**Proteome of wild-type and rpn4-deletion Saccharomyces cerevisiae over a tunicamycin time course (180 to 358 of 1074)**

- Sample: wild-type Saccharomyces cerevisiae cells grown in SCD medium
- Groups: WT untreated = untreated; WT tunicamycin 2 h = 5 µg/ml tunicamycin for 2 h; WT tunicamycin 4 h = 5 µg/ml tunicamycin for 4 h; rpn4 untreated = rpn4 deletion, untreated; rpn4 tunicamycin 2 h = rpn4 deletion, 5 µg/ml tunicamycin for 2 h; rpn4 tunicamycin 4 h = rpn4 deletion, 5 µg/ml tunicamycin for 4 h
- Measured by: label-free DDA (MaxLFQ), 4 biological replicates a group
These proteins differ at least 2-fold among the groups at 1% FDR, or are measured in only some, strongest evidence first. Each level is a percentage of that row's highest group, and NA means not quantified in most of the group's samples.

gene name	name	WT untreated	WT tunicamycin 2 h	WT tunicamycin 4 h	rpn4 untreated	rpn4 tunicamycin 2 h	rpn4 tunicamycin 4 h
ARA1	D-arabinose dehydrogenase [NAD(P)+] heavy chain	28	36	94	55	70	100
YNR066C	Uncharacterized membrane glycoprotein YNR066C	NA	7	100	7	23	69
GID7	GID complex subunit 7	10	28	100	51	52	94
GGA1	ADP-ribosylation factor-binding protein GGA1	25	36	96	46	58	100
PEP4	Saccharopepsin	30	37	88	46	58	100
YMR087W	Probable ADP-ribose 1''-phosphate phosphatase YML087W	5	10	100	9	23	92
FMS1	Polyamine oxidase FMS1	13	7	100	14	7	93
HSU1	Homocysteine/cysteine synthase	10	14	77	34	54	100
NRP1	Putative RNA-binding protein involved in heterochromatin assembly	100	81	13	66	55	17
YDR262W	FAS1 domain-containing protein YDR262W	12	22	100	16	29	71
LHS1	Heat shock protein 70 homolog LHS1	30	57	100	42	57	84
YNL208W	Uncharacterized protein YNL208W	19	30	98	37	51	100
TMA10	Translation machinery-associated protein 10	NA	NA	100	NA	14	81
YDR391C	Uncharacterized protein YDR391C	9	18	89	27	41	100
URH1	Uridine nucleosidase	20	33	100	22	35	63
REX4	RNA exonuclease 4	100	77	8	54	47	8
HFD1	Fatty aldehyde dehydrogenase HFD1	32	35	100	48	53	87
YNR034W-A	Uncharacterized protein YNR034W-A	NA	NA	76	NA	14	100
MET3	Sulfate adenylyltransferase	NA	7	19	83	67	100
ALD4	Potassium-activated aldehyde dehydrogenase, mitochondrial	30	27	65	50	54	100
HNT1	Adenosine 5'-monophosphoramidase HNT1	100	68	34	62	54	33
IMD2	Inosine-5'-monophosphate dehydrogenase 2	49	100	67	24	34	21
PCS60	Oxalate--CoA ligase	32	35	100	59	61	100
NNR2	ATP-dependent (S)-NAD(P)H-hydrate dehydratase	5	22	88	33	40	100
SIM1	Probable secreted beta-glucosidase SIM1	17	32	85	21	37	100
ARG5,6	Protein ARG5,6, mitochondrial	100	87	53	47	43	33
NUG1	Nuclear GTP-binding protein NUG1	100	84	42	75	62	33
NOB1	20S-pre-rRNA D-site endonuclease NOB1	100	76	34	74	62	40
ATG42	Vacuolar serine-type carboxypeptidase ATG42	25	33	96	41	56	100
DFM1	DER1-like family member protein 1	27	48	100	34	47	86
CTT1	Catalase T	NA	NA	66	15	40	100
FLC2	Flavin carrier protein 2	25	34	100	34	41	81
KTR1	Alpha-1,2 mannosyltransferase KTR1	36	49	100	39	44	73
ERG1	Squalene epoxidase ERG1	46	36	22	95	100	56
HSF1	Heat shock transcription factor	29	50	100	22	42	95
GPP2	Glycerol-1-phosphate phosphohydrolase 2	11	20	95	39	47	100
TY2B-GR1	Transposon Ty2-GR1 Gag-Pol polyprotein	NA	93	23	68	100	32
MLC2	Myosin light chain 2	79	71	21	100	92	58
YDR476C	Uncharacterized protein YDR476C	30	41	100	47	58	90
REP2	Partitioning protein REP2	87	100	40	21	20	11
TOS1	Probable circularly permuted 1,3-beta-glucanase TOS1	31	63	100	31	49	82
TPO4	Polyamine transporter 4	11	47	100	19	37	89
CIT2	Citrate synthase, peroxisomal	44	50	28	100	81	54
MCR1	NADH-cytochrome b5 reductase 2	33	42	81	61	80	100
MAE1	NAD-dependent malic enzyme, mitochondrial	100	71	33	69	59	37
PRC1	Carboxypeptidase Y	23	33	100	34	43	89
ALD2	Aldehyde dehydrogenase [NAD(P)+] 1	22	26	100	44	54	90
NOP13	Nucleolar protein 13	100	81	38	72	60	34
ARX1	Probable metalloprotease ARX1	100	82	39	76	66	42
ATG1	Serine/threonine-protein kinase ATG1	NA	9	100	NA	NA	45
FLC1	Flavin carrier protein 1	17	50	100	55	63	97
EIS1	Eisosome protein 1	70	67	36	91	100	89
HER1	HMG2-induced ER-remodeling protein 1	19	16	100	37	43	73
ARI1	NADPH-dependent aldehyde reductase ARI1	35	46	95	57	75	100
VTC3	Vacuolar transporter chaperone 3 complex subunit 3	29	59	89	60	78	100
OYE2	NADPH dehydrogenase 2	33	41	100	47	56	92
GRX1	Glutaredoxin-1	30	31	100	45	53	99
PHM7	Phosphate metabolism protein 7	NA	NA	48	NA	4	100
ZTA1	Probable quinone oxidoreductase	25	25	80	48	61	100
HCA4	ATP-dependent RNA helicase HCA4	100	82	35	63	52	27
PHM8	Phosphate metabolism protein 8	28	33	20	60	100	54
YML131W	Uncharacterized membrane protein YML131W	18	25	100	22	17	54
AAD16	Putative aryl-alcohol dehydrogenase AAD16	35	8	100	71	66	98
YNK1	Nucleoside diphosphate kinase	32	39	100	44	53	87
YGR201C	Putative elongation factor 1 gamma homolog	NA	NA	80	11	19	100
SOL4	6-phosphogluconolactonase 4	NA	NA	47	9	28	100
TPK2	cAMP-dependent protein kinase type 2	23	34	79	40	57	100
HXT7/HXT6	High-affinity hexose transporter HXT7	100	82	10	52	74	22
HXK1	Hexokinase-1	27	29	97	65	78	100
GLY1	Low specificity L-threonine aldolase	100	97	39	89	88	51
CCP1	Cytochrome c peroxidase, mitochondrial	34	37	100	41	47	83
RLP24	Ribosome biogenesis protein RLP24	100	84	28	66	45	26
RMT2	Protein arginine N-methyltransferase 2	100	72	24	67	54	29
HAS1	ATP-dependent RNA helicase HAS1	100	83	44	73	59	36
DAK1	Dihydroxyacetone kinase 1	41	49	100	44	52	84
CIC1	Proteasome-interacting protein CIC1	100	83	35	75	56	27
GUA1	GMP synthase [glutamine-hydrolyzing]	100	90	47	67	59	40
FUR1	Uracil phosphoribosyltransferase	100	85	46	72	63	41
PIN3	[PSI+] inducibility protein 3	21	27	99	33	55	100
HSP31	Glutathione-independent glyoxalase HSP31	39	45	100	29	36	85
TRR2	Thioredoxin reductase 2, mitochondrial	23	29	100	41	47	98
ACB1	Acyl-CoA-binding protein	34	52	100	36	49	78
YHR202W	Uncharacterized protein YHR202W	6	8	100	7	30	52
YLR413W	Cell membrane protein YLR413W	100	68	12	41	26	9
YNL115C	Uncharacterized vacuolar membrane protein YNL115C	30	36	100	42	45	98
UTR2	Congo red hypersensitive protein 2	100	87	46	68	58	34
YLR126C	Putative glutamine amidotransferase YLR126C	28	43	100	43	53	92
DIP5	Dicarboxylic amino acid permease	85	88	17	100	86	33
TY2A-C	Transposon Ty2-C Gag polyprotein	21	67	78	46	100	94
NBA1	Protein NBA1	86	63	20	92	100	78
YBR053C	Uncharacterized protein YBR053C	34	38	100	53	52	88
CDC48	Cell division control protein 48	62	67	100	39	48	60
RDL1	Thiosulfate:glutathione sulfurtransferase	38	41	100	54	61	97
IKS1	Probable serine/threonine-protein kinase IKS1	NA	14	100	10	10	59
YHB1	Flavohemoprotein	96	84	44	100	94	58
FCF2	rRNA-processing protein FCF2	100	83	32	60	52	16
TMA46	Translation machinery-associated protein 46	100	84	33	72	68	39
SOF1	Protein SOF1	100	80	39	74	67	35
EFG1	rRNA-processing protein EFG1	100	74	36	76	61	38
YPR127W	Putative pyridoxal reductase	27	27	80	48	49	100
YSC84	Protein YSC84	18	41	99	34	56	100
XKS1	Xylulose kinase	20	29	85	44	59	100
GRE2	NADPH-dependent methylglyoxal reductase GRE2	27	32	82	39	55	100
NDI1	Rotenone-insensitive NADH-ubiquinone oxidoreductase, mitochondrial	35	38	95	63	65	100
FAA4	Long-chain-fatty-acid--CoA ligase 4	100	78	42	88	81	50
YBL029C-A	UPF0768 protein YBL029C-A	17	27	100	24	35	73
MRL1	Mannose 6-phosphate receptor-like protein 1	23	24	100	18	26	58
SDA1	Protein SDA1	100	62	6	57	26	6
OM14	Mitochondrial outer membrane protein OM14	26	32	100	34	48	74
UBC8	Ubiquitin-conjugating enzyme E2-24 kDa	30	40	100	37	43	81
ECM1	Shuttling pre-60S factor ECM1	100	74	23	69	65	28
POR1	Non-selective voltage-gated ion channel 1	36	36	86	84	88	100
MCM7	DNA replication licensing factor MCM7	100	77	25	99	95	56
NMD3	60S ribosomal export protein NMD3	100	75	46	65	54	38
FMP46	Putative redox protein FMP46, mitochondrial	17	15	74	33	45	100
SFB2	SED5-binding protein 2	39	55	100	42	52	75
TRM82	tRNA (guanine-N(7)-)-methyltransferase non-catalytic subunit TRM82	100	84	44	68	59	39
NUS1	Dehydrodolichyl diphosphate synthase complex subunit NUS1	38	59	100	47	63	93
RPL4A	Large ribosomal subunit protein uL4A	100	91	50	64	65	42
NOC4	Nucleolar complex protein 4	100	81	33	66	55	25
YET3	Endoplasmic reticulum transmembrane protein 3	35	46	100	48	52	100
RMR1	Reduced meiotic recombination protein 1	NA	16	100	14	25	74
RPS5	Small ribosomal subunit protein uS7	100	89	51	72	65	40
BNA5	Kynureninase	29	32	100	44	47	81
ATO3	Ammonia transport outward protein 3	100	61	16	54	39	NA
YAK1	Dual specificity protein kinase YAK1	28	12	91	44	44	100
ERG11	Lanosterol 14-alpha demethylase CYP51	86	73	38	100	100	77
FCY2	Purine-cytosine permease FCY2	100	36	NA	39	15	NA
TY1B-JR2	Transposon Ty1-JR2 Gag-Pol polyprotein	44	41	NA	100	64	17
SDH2	Succinate dehydrogenase [ubiquinone] iron-sulfur subunit, mitochondrial	34	37	100	53	55	87
ODC1	Mitochondrial 2-oxodicarboxylate carrier 1	17	20	95	60	65	100
ARG8	Acetylornithine aminotransferase, mitochondrial	100	84	49	68	60	40
URA7	CTP synthase 1	100	85	48	75	62	41
PXR1	Protein PXR1	100	79	24	59	54	21
NSR1	Nuclear localization sequence-binding protein	100	76	39	53	42	30
MPM1	Mitochondrial peculiar membrane protein 1	33	38	77	57	71	100
PKP1	[Pyruvate dehydrogenase (acetyl-transferring)] kinase 1, mitochondrial	15	26	100	23	34	62
RPL26B	Large ribosomal subunit protein uL24B	100	89	49	67	62	41
YJR015W	Uncharacterized endoplasmic reticulum membrane protein YJR015W	24	72	97	77	78	100
HEM1	5-aminolevulinate synthase, mitochondrial	93	86	35	100	84	49
PRE1	Proteasome subunit beta type-4	73	83	100	37	46	62
RPL7A	Large ribosomal subunit protein uL30A	100	91	54	70	66	43
PDH1	Probable 2-methylcitrate dehydratase	17	14	18	100	84	63
IMP3	U3 small nucleolar ribonucleoprotein protein IMP3	100	80	40	76	58	34
MET10	Sulfite reductase [NADPH] flavoprotein component	37	41	20	100	99	72
SRO9	RNA-binding protein SRO9	100	95	42	64	58	35
LDH1	Lipid droplet hydrolase 1	25	39	97	50	63	100
SLT2	Mitogen-activated protein kinase SLT2/MPK1	33	50	100	53	57	88
BFR1	Nuclear segregation protein BFR1	45	61	100	52	58	79
HIP1	Histidine permease	100	82	26	90	74	13
OTU1	Ubiquitin thioesterase OTU1	71	67	100	15	15	21
RPS6B/RPS6A	Small ribosomal subunit protein eS6B	100	96	52	75	71	44
KRE5	Killer toxin-resistance protein 5	28	42	100	32	40	68
HSL1	Probable serine/threonine-protein kinase HSL1	20	49	100	35	45	91
UBX3	UBX domain-containing protein 3	14	12	100	12	17	82
SDH8	Succinate dehydrogenase assembly factor 4, mitochondrial	37	44	100	50	57	97
RPS7B	Small ribosomal subunit protein eS7B	100	89	43	65	62	39
HXT3	Low-affinity glucose transporter HXT3	100	76	34	98	86	50
YPL247C	WD repeat-containing protein YPL247C	25	38	92	36	52	100
BCY1	cAMP-dependent protein kinase regulatory subunit	45	52	87	63	75	100
MRT4	Ribosome assembly factor MRT4	100	83	45	78	67	44
SAP185	SIT4-associating protein SAP185	100	85	20	78	62	44
PEP12	Syntaxin PEP12	24	35	90	40	51	100
RPS0A	Small ribosomal subunit protein uS2A	100	91	48	71	70	45
RPL17B	Large ribosomal subunit protein uL22B	100	91	51	66	64	44
RPA43	DNA-directed RNA polymerase I subunit RPA43	100	79	33	64	52	36
UBP5	Ubiquitin carboxyl-terminal hydrolase 5	NA	17	100	29	27	66
MSP1	Outer mitochondrial transmembrane helix translocase	23	38	68	51	72	100
SNO1	Pyridoxal 5'-phosphate synthase subunit SNO1	NA	7	10	64	69	100
RTS3	Protein phosphatase type 2A regulatory subunit RTS3	NA	21	86	NA	50	100
TOH1	Probable circularly permuted 1,3-beta-glucanase YJL171C	19	29	100	31	32	71
ARO9	Aromatic amino acid aminotransferase 2	29	37	100	30	36	86
FYV10	GID complex subunit 9	11	19	100	22	36	95
YGR283C	Putative methyltransferase YGR283C	100	83	39	64	55	21
RPL23B/RPL23A	Large ribosomal subunit protein uL14B	100	93	49	71	63	40
YBR126W-A	Uncharacterized protein YBR126W-A	38	48	25	92	100	77
DFG5	Mannan endo-1,6-alpha-mannosidase DFG5	24	35	100	29	45	78
YET1	Endoplasmic reticulum transmembrane protein 1	28	41	100	38	58	89
DUS1	tRNA-dihydrouridine(16/17) synthase [NAD(P)(+)]	100	72	26	81	67	27